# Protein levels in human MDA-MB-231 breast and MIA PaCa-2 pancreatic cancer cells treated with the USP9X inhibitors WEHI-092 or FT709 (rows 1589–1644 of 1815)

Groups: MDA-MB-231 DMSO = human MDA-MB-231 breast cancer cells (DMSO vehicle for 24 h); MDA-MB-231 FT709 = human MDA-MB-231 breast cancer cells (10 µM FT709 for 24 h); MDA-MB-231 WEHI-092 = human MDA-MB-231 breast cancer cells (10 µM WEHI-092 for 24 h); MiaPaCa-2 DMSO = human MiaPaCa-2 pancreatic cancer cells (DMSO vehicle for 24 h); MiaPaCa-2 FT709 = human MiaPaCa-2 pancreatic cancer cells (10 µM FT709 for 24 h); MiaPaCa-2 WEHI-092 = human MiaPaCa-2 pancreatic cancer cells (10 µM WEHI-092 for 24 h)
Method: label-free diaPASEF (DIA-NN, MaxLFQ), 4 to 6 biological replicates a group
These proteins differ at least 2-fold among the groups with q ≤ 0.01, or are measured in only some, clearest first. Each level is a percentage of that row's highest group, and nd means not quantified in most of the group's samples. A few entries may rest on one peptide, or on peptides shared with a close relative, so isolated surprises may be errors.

{"Symbol": "PDSS1", "Accession": "Q5T2R2", "Protein name": "All trans-polyprenyl-diphosphate synthase PDSS1", "MDA-MB-231 DMSO": 90, "MDA-MB-231 FT709": 97, "MDA-MB-231 WEHI-092": 100, "MiaPaCa-2 DMSO": 44, "MiaPaCa-2 FT709": 49, "MiaPaCa-2 WEHI-092": "nd"}
{"Symbol": "DOHH", "Accession": "Q9BU89", "Protein name": "Deoxyhypusine hydroxylase", "MDA-MB-231 DMSO": 100, "MDA-MB-231 FT709": 93, "MDA-MB-231 WEHI-092": 71, "MiaPaCa-2 DMSO": 64, "MiaPaCa-2 FT709": 41, "MiaPaCa-2 WEHI-092": 57}
{"Symbol": "C1GALT1C1", "Accession": "Q96EU7", "Protein name": "C1GALT1-specific chaperone 1", "MDA-MB-231 DMSO": 92, "MDA-MB-231 FT709": 100, "MDA-MB-231 WEHI-092": 99, "MiaPaCa-2 DMSO": 44, "MiaPaCa-2 FT709": 57, "MiaPaCa-2 WEHI-092": 51}
{"Symbol": "E2F4", "Accession": "Q16254", "Protein name": "Transcription factor E2F4", "MDA-MB-231 DMSO": 54, "MDA-MB-231 FT709": 48, "MDA-MB-231 WEHI-092": 51, "MiaPaCa-2 DMSO": 100, "MiaPaCa-2 FT709": 87, "MiaPaCa-2 WEHI-092": 91}
{"Symbol": "PANK3", "Accession": "Q9H999", "Protein name": "Pantothenate kinase 3", "MDA-MB-231 DMSO": 100, "MDA-MB-231 FT709": 96, "MDA-MB-231 WEHI-092": 97, "MiaPaCa-2 DMSO": 54, "MiaPaCa-2 FT709": 53, "MiaPaCa-2 WEHI-092": 50}
{"Symbol": "FBXO3", "Accession": "Q9UK99", "Protein name": "F-box only protein 3", "MDA-MB-231 DMSO": 79, "MDA-MB-231 FT709": 83, "MDA-MB-231 WEHI-092": 100, "MiaPaCa-2 DMSO": 44, "MiaPaCa-2 FT709": 51, "MiaPaCa-2 WEHI-092": 41}
{"Symbol": "EXT1", "Accession": "Q16394", "Protein name": "Exostosin-1", "MDA-MB-231 DMSO": 86, "MDA-MB-231 FT709": 100, "MDA-MB-231 WEHI-092": 91, "MiaPaCa-2 DMSO": 48, "MiaPaCa-2 FT709": "nd", "MiaPaCa-2 WEHI-092": "nd"}
{"Symbol": "SMARCD3/SMARCD2/SMARCD1", "Accession": "Q6STE5", "Protein name": "SWI/SNF-related matrix-associated actin-dependent regulator of chromatin subfamily D member 3", "MDA-MB-231 DMSO": 81, "MDA-MB-231 FT709": 100, "MDA-MB-231 WEHI-092": 95, "MiaPaCa-2 DMSO": 47, "MiaPaCa-2 FT709": "nd", "MiaPaCa-2 WEHI-092": "nd"}
{"Symbol": "APTX", "Accession": "Q7Z2E3", "Protein name": "Aprataxin", "MDA-MB-231 DMSO": 51, "MDA-MB-231 FT709": 48, "MDA-MB-231 WEHI-092": 54, "MiaPaCa-2 DMSO": 70, "MiaPaCa-2 FT709": 86, "MiaPaCa-2 WEHI-092": 100}
{"Symbol": "RASSF5", "Accession": "Q8WWW0", "Protein name": "Ras association domain-containing protein 5", "MDA-MB-231 DMSO": 41, "MDA-MB-231 FT709": "nd", "MDA-MB-231 WEHI-092": "nd", "MiaPaCa-2 DMSO": 100, "MiaPaCa-2 FT709": 97, "MiaPaCa-2 WEHI-092": "nd"}
{"Symbol": "RAB30", "Accession": "Q15771", "Protein name": "Ras-related protein Rab-30", "MDA-MB-231 DMSO": 92, "MDA-MB-231 FT709": 99, "MDA-MB-231 WEHI-092": 100, "MiaPaCa-2 DMSO": 45, "MiaPaCa-2 FT709": 45, "MiaPaCa-2 WEHI-092": "nd"}
{"Symbol": "DCAF15", "Accession": "Q66K64", "Protein name": "DDB1- and CUL4-associated factor 15", "MDA-MB-231 DMSO": 90, "MDA-MB-231 FT709": 100, "MDA-MB-231 WEHI-092": 86, "MiaPaCa-2 DMSO": 43, "MiaPaCa-2 FT709": "nd", "MiaPaCa-2 WEHI-092": "nd"}
{"Symbol": "PNRC1", "Accession": "Q12796", "Protein name": "Proline-rich nuclear receptor coactivator 1", "MDA-MB-231 DMSO": "nd", "MDA-MB-231 FT709": 35, "MDA-MB-231 WEHI-092": "nd", "MiaPaCa-2 DMSO": 50, "MiaPaCa-2 FT709": 75, "MiaPaCa-2 WEHI-092": 100}
{"Symbol": "GPX1", "Accession": "P07203", "Protein name": "Glutathione peroxidase 1", "MDA-MB-231 DMSO": 46, "MDA-MB-231 FT709": 42, "MDA-MB-231 WEHI-092": 34, "MiaPaCa-2 DMSO": 100, "MiaPaCa-2 FT709": 68, "MiaPaCa-2 WEHI-092": 47}
{"Symbol": "MZT2B/MZT2A", "Accession": "Q6NZ67", "Protein name": "Mitotic-spindle organizing protein 2B", "MDA-MB-231 DMSO": 93, "MDA-MB-231 FT709": 100, "MDA-MB-231 WEHI-092": 83, "MiaPaCa-2 DMSO": 43, "MiaPaCa-2 FT709": 40, "MiaPaCa-2 WEHI-092": "nd"}
{"Symbol": "NCKIPSD", "Accession": "Q9NZQ3", "Protein name": "NCK-interacting protein with SH3 domain", "MDA-MB-231 DMSO": 100, "MDA-MB-231 FT709": 80, "MDA-MB-231 WEHI-092": 74, "MiaPaCa-2 DMSO": 44, "MiaPaCa-2 FT709": 54, "MiaPaCa-2 WEHI-092": "nd"}
{"Symbol": "KCTD5", "Accession": "Q9NXV2", "Protein name": "BTB/POZ domain-containing protein KCTD5", "MDA-MB-231 DMSO": 100, "MDA-MB-231 FT709": 88, "MDA-MB-231 WEHI-092": 100, "MiaPaCa-2 DMSO": 63, "MiaPaCa-2 FT709": 48, "MiaPaCa-2 WEHI-092": 64}
{"Symbol": "SLC25A40", "Accession": "Q8TBP6", "Protein name": "Mitochondrial glutathione transporter SLC25A40", "MDA-MB-231 DMSO": 46, "MDA-MB-231 FT709": 59, "MDA-MB-231 WEHI-092": 43, "MiaPaCa-2 DMSO": 82, "MiaPaCa-2 FT709": 100, "MiaPaCa-2 WEHI-092": 96}
{"Symbol": "NUMBL", "Accession": "Q9Y6R0", "Protein name": "Numb-like protein", "MDA-MB-231 DMSO": 52, "MDA-MB-231 FT709": 44, "MDA-MB-231 WEHI-092": 50, "MiaPaCa-2 DMSO": 100, "MiaPaCa-2 FT709": 66, "MiaPaCa-2 WEHI-092": 74}
{"Symbol": "ARHGDIB", "Accession": "P52566", "Protein name": "Rho GDP-dissociation inhibitor 2", "MDA-MB-231 DMSO": 100, "MDA-MB-231 FT709": 99, "MDA-MB-231 WEHI-092": 81, "MiaPaCa-2 DMSO": "nd", "MiaPaCa-2 FT709": "nd", "MiaPaCa-2 WEHI-092": "nd"}
{"Symbol": "ZKSCAN1", "Accession": "P17029", "Protein name": "Zinc finger protein with KRAB and SCAN domains 1", "MDA-MB-231 DMSO": 47, "MDA-MB-231 FT709": 56, "MDA-MB-231 WEHI-092": 53, "MiaPaCa-2 DMSO": 90, "MiaPaCa-2 FT709": 100, "MiaPaCa-2 WEHI-092": 83}
{"Symbol": "TEAD3", "Accession": "Q99594", "Protein name": "Transcriptional enhancer factor TEF-5", "MDA-MB-231 DMSO": 80, "MDA-MB-231 FT709": 85, "MDA-MB-231 WEHI-092": 100, "MiaPaCa-2 DMSO": "nd", "MiaPaCa-2 FT709": 42, "MiaPaCa-2 WEHI-092": 45}
{"Symbol": "ADGRG1", "Accession": "Q9Y653", "Protein name": "Adhesion G-protein coupled receptor G1", "MDA-MB-231 DMSO": 100, "MDA-MB-231 FT709": 64, "MDA-MB-231 WEHI-092": 54, "MiaPaCa-2 DMSO": 76, "MiaPaCa-2 FT709": 60, "MiaPaCa-2 WEHI-092": 43}
{"Symbol": "SKA1", "Accession": "Q96BD8", "Protein name": "SKA complex subunit 1", "MDA-MB-231 DMSO": 100, "MDA-MB-231 FT709": 80, "MDA-MB-231 WEHI-092": 76, "MiaPaCa-2 DMSO": 50, "MiaPaCa-2 FT709": 34, "MiaPaCa-2 WEHI-092": 35}
{"Symbol": "PXK", "Accession": "Q7Z7A4", "Protein name": "PX domain-containing protein kinase-like protein", "MDA-MB-231 DMSO": 100, "MDA-MB-231 FT709": 90, "MDA-MB-231 WEHI-092": 98, "MiaPaCa-2 DMSO": 53, "MiaPaCa-2 FT709": 51, "MiaPaCa-2 WEHI-092": 48}
{"Symbol": "NNMT", "Accession": "P40261", "Protein name": "Nicotinamide N-methyltransferase", "MDA-MB-231 DMSO": 80, "MDA-MB-231 FT709": 100, "MDA-MB-231 WEHI-092": 67, "MiaPaCa-2 DMSO": "nd", "MiaPaCa-2 FT709": "nd", "MiaPaCa-2 WEHI-092": "nd"}
{"Symbol": "RWDD2B", "Accession": "P57060", "Protein name": "RWD domain-containing protein 2B", "MDA-MB-231 DMSO": 43, "MDA-MB-231 FT709": 44, "MDA-MB-231 WEHI-092": 49, "MiaPaCa-2 DMSO": 92, "MiaPaCa-2 FT709": 72, "MiaPaCa-2 WEHI-092": 100}
{"Symbol": "ZCCHC9", "Accession": "Q8N567", "Protein name": "Zinc finger CCHC domain-containing protein 9", "MDA-MB-231 DMSO": 51, "MDA-MB-231 FT709": 67, "MDA-MB-231 WEHI-092": 47, "MiaPaCa-2 DMSO": 80, "MiaPaCa-2 FT709": 92, "MiaPaCa-2 WEHI-092": 100}
{"Symbol": "PFDN6", "Accession": "O15212", "Protein name": "Prefoldin subunit 6", "MDA-MB-231 DMSO": 72, "MDA-MB-231 FT709": 100, "MDA-MB-231 WEHI-092": 83, "MiaPaCa-2 DMSO": 49, "MiaPaCa-2 FT709": 55, "MiaPaCa-2 WEHI-092": 54}
{"Symbol": "ING1", "Accession": "Q9UK53", "Protein name": "Inhibitor of growth protein 1", "MDA-MB-231 DMSO": 53, "MDA-MB-231 FT709": 33, "MDA-MB-231 WEHI-092": 100, "MiaPaCa-2 DMSO": 51, "MiaPaCa-2 FT709": 76, "MiaPaCa-2 WEHI-092": 73}
{"Symbol": "CKS2", "Accession": "P33552", "Protein name": "Cyclin-dependent kinases regulatory subunit 2", "MDA-MB-231 DMSO": 100, "MDA-MB-231 FT709": 96, "MDA-MB-231 WEHI-092": 72, "MiaPaCa-2 DMSO": 38, "MiaPaCa-2 FT709": "nd", "MiaPaCa-2 WEHI-092": "nd"}
{"Symbol": "EIF1", "Accession": "P41567", "Protein name": "Eukaryotic translation initiation factor 1", "MDA-MB-231 DMSO": 100, "MDA-MB-231 FT709": 76, "MDA-MB-231 WEHI-092": 66, "MiaPaCa-2 DMSO": 75, "MiaPaCa-2 FT709": 69, "MiaPaCa-2 WEHI-092": 49}
{"Symbol": "KIF18A", "Accession": "Q8NI77", "Protein name": "Kinesin-like protein KIF18A", "MDA-MB-231 DMSO": 78, "MDA-MB-231 FT709": 84, "MDA-MB-231 WEHI-092": 100, "MiaPaCa-2 DMSO": "nd", "MiaPaCa-2 FT709": 45, "MiaPaCa-2 WEHI-092": "nd"}
{"Symbol": "UBAC1", "Accession": "Q9BSL1", "Protein name": "Ubiquitin-associated domain-containing protein 1", "MDA-MB-231 DMSO": 74, "MDA-MB-231 FT709": 52, "MDA-MB-231 WEHI-092": 48, "MiaPaCa-2 DMSO": 100, "MiaPaCa-2 FT709": 75, "MiaPaCa-2 WEHI-092": 86}
{"Symbol": "RAB2B", "Accession": "Q8WUD1", "Protein name": "Ras-related protein Rab-2B", "MDA-MB-231 DMSO": 95, "MDA-MB-231 FT709": 100, "MDA-MB-231 WEHI-092": 79, "MiaPaCa-2 DMSO": 40, "MiaPaCa-2 FT709": 62, "MiaPaCa-2 WEHI-092": 94}
{"Symbol": "UBE2B", "Accession": "P63146", "Protein name": "Ubiquitin-conjugating enzyme E2 B", "MDA-MB-231 DMSO": 100, "MDA-MB-231 FT709": 91, "MDA-MB-231 WEHI-092": 84, "MiaPaCa-2 DMSO": 44, "MiaPaCa-2 FT709": 53, "MiaPaCa-2 WEHI-092": 44}
{"Symbol": "MELK", "Accession": "Q14680", "Protein name": "Maternal embryonic leucine zipper kinase", "MDA-MB-231 DMSO": 100, "MDA-MB-231 FT709": 80, "MDA-MB-231 WEHI-092": 86, "MiaPaCa-2 DMSO": 48, "MiaPaCa-2 FT709": "nd", "MiaPaCa-2 WEHI-092": "nd"}
{"Symbol": "CEPT1", "Accession": "Q9Y6K0", "Protein name": "Choline/ethanolaminephosphotransferase 1", "MDA-MB-231 DMSO": 48, "MDA-MB-231 FT709": 64, "MDA-MB-231 WEHI-092": 62, "MiaPaCa-2 DMSO": 76, "MiaPaCa-2 FT709": 84, "MiaPaCa-2 WEHI-092": 100}
{"Symbol": "ZCCHC4", "Accession": "Q9H5U6", "Protein name": "rRNA N(6)-adenosine-methyltransferase ZCCHC4", "MDA-MB-231 DMSO": 88, "MDA-MB-231 FT709": 89, "MDA-MB-231 WEHI-092": 100, "MiaPaCa-2 DMSO": 43, "MiaPaCa-2 FT709": 51, "MiaPaCa-2 WEHI-092": 59}
{"Symbol": "LIMD2/LIMA1", "Accession": "Q9BT23", "Protein name": "LIM domain-containing protein 2", "MDA-MB-231 DMSO": 51, "MDA-MB-231 FT709": 53, "MDA-MB-231 WEHI-092": 48, "MiaPaCa-2 DMSO": 89, "MiaPaCa-2 FT709": 90, "MiaPaCa-2 WEHI-092": 100}
{"Symbol": "RNF31", "Accession": "Q96EP0", "Protein name": "E3 ubiquitin-protein ligase RNF31", "MDA-MB-231 DMSO": 100, "MDA-MB-231 FT709": 90, "MDA-MB-231 WEHI-092": 92, "MiaPaCa-2 DMSO": 60, "MiaPaCa-2 FT709": 47, "MiaPaCa-2 WEHI-092": 47}
{"Symbol": "MEF2A/MEF2C/MEF2D", "Accession": "Q02078", "Protein name": "Myocyte-specific enhancer factor 2A", "MDA-MB-231 DMSO": 90, "MDA-MB-231 FT709": 100, "MDA-MB-231 WEHI-092": 87, "MiaPaCa-2 DMSO": 61, "MiaPaCa-2 FT709": 63, "MiaPaCa-2 WEHI-092": 46}
{"Symbol": "BLTP2", "Accession": "Q14667", "Protein name": "Bridge-like lipid transfer protein family member 2", "MDA-MB-231 DMSO": 46, "MDA-MB-231 FT709": 56, "MDA-MB-231 WEHI-092": 51, "MiaPaCa-2 DMSO": 60, "MiaPaCa-2 FT709": 74, "MiaPaCa-2 WEHI-092": 100}
{"Symbol": "SECISBP2L", "Accession": "Q93073", "Protein name": "Selenocysteine insertion sequence-binding protein 2-like", "MDA-MB-231 DMSO": 100, "MDA-MB-231 FT709": 72, "MDA-MB-231 WEHI-092": 100, "MiaPaCa-2 DMSO": 54, "MiaPaCa-2 FT709": 53, "MiaPaCa-2 WEHI-092": 34}
{"Symbol": "ABHD4", "Accession": "Q8TB40", "Protein name": "(Lyso)-N-acylphosphatidylethanolamine lipase", "MDA-MB-231 DMSO": 85, "MDA-MB-231 FT709": 71, "MDA-MB-231 WEHI-092": 100, "MiaPaCa-2 DMSO": 36, "MiaPaCa-2 FT709": 42, "MiaPaCa-2 WEHI-092": "nd"}
{"Symbol": "KANK2", "Accession": "Q63ZY3", "Protein name": "KN motif and ankyrin repeat domain-containing protein 2", "MDA-MB-231 DMSO": 100, "MDA-MB-231 FT709": 85, "MDA-MB-231 WEHI-092": 68, "MiaPaCa-2 DMSO": 39, "MiaPaCa-2 FT709": "nd", "MiaPaCa-2 WEHI-092": "nd"}
{"Symbol": "BCL7C", "Accession": "Q8WUZ0", "Protein name": "B-cell CLL/lymphoma 7 protein family member C", "MDA-MB-231 DMSO": 98, "MDA-MB-231 FT709": 100, "MDA-MB-231 WEHI-092": 78, "MiaPaCa-2 DMSO": 58, "MiaPaCa-2 FT709": 56, "MiaPaCa-2 WEHI-092": 46}
{"Symbol": "SELENOH", "Accession": "Q8IZQ5", "Protein name": "Selenoprotein H", "MDA-MB-231 DMSO": 59, "MDA-MB-231 FT709": 48, "MDA-MB-231 WEHI-092": 56, "MiaPaCa-2 DMSO": 100, "MiaPaCa-2 FT709": 91, "MiaPaCa-2 WEHI-092": 74}
{"Symbol": "UBE2C", "Accession": "O00762", "Protein name": "Ubiquitin-conjugating enzyme E2 C", "MDA-MB-231 DMSO": 100, "MDA-MB-231 FT709": 93, "MDA-MB-231 WEHI-092": 77, "MiaPaCa-2 DMSO": "nd", "MiaPaCa-2 FT709": "nd", "MiaPaCa-2 WEHI-092": "nd"}
{"Symbol": "BET1L", "Accession": "Q9NYM9", "Protein name": "BET1-like protein", "MDA-MB-231 DMSO": 100, "MDA-MB-231 FT709": 76, "MDA-MB-231 WEHI-092": 85, "MiaPaCa-2 DMSO": 48, "MiaPaCa-2 FT709": 59, "MiaPaCa-2 WEHI-092": 44}
{"Symbol": "SATB1/SATB2", "Accession": "Q01826", "Protein name": "DNA-binding protein SATB1", "MDA-MB-231 DMSO": 90, "MDA-MB-231 FT709": 100, "MDA-MB-231 WEHI-092": 70, "MiaPaCa-2 DMSO": "nd", "MiaPaCa-2 FT709": 43, "MiaPaCa-2 WEHI-092": "nd"}
{"Symbol": "SLC35B1", "Accession": "P78383", "Protein name": "Solute carrier family 35 member B1", "MDA-MB-231 DMSO": 43, "MDA-MB-231 FT709": 45, "MDA-MB-231 WEHI-092": 60, "MiaPaCa-2 DMSO": 78, "MiaPaCa-2 FT709": 72, "MiaPaCa-2 WEHI-092": 100}
{"Symbol": "POLR2K", "Accession": "P53803", "Protein name": "DNA-directed RNA polymerases I, II, and III subunit RPABC4", "MDA-MB-231 DMSO": 31, "MDA-MB-231 FT709": 40, "MDA-MB-231 WEHI-092": 39, "MiaPaCa-2 DMSO": 69, "MiaPaCa-2 FT709": 82, "MiaPaCa-2 WEHI-092": 100}
{"Symbol": "OPHN1", "Accession": "O60890", "Protein name": "Oligophrenin-1", "MDA-MB-231 DMSO": 99, "MDA-MB-231 FT709": 95, "MDA-MB-231 WEHI-092": 100, "MiaPaCa-2 DMSO": 49, "MiaPaCa-2 FT709": "nd", "MiaPaCa-2 WEHI-092": "nd"}
{"Symbol": "RNF146", "Accession": "Q9NTX7", "Protein name": "E3 ubiquitin-protein ligase RNF146", "MDA-MB-231 DMSO": 58, "MDA-MB-231 FT709": 40, "MDA-MB-231 WEHI-092": 53, "MiaPaCa-2 DMSO": 100, "MiaPaCa-2 FT709": 80, "MiaPaCa-2 WEHI-092": 73}
{"Symbol": "OIP5", "Accession": "O43482", "Protein name": "Protein Mis18-beta", "MDA-MB-231 DMSO": 100, "MDA-MB-231 FT709": 60, "MDA-MB-231 WEHI-092": 57, "MiaPaCa-2 DMSO": "nd", "MiaPaCa-2 FT709": 27, "MiaPaCa-2 WEHI-092": "nd"}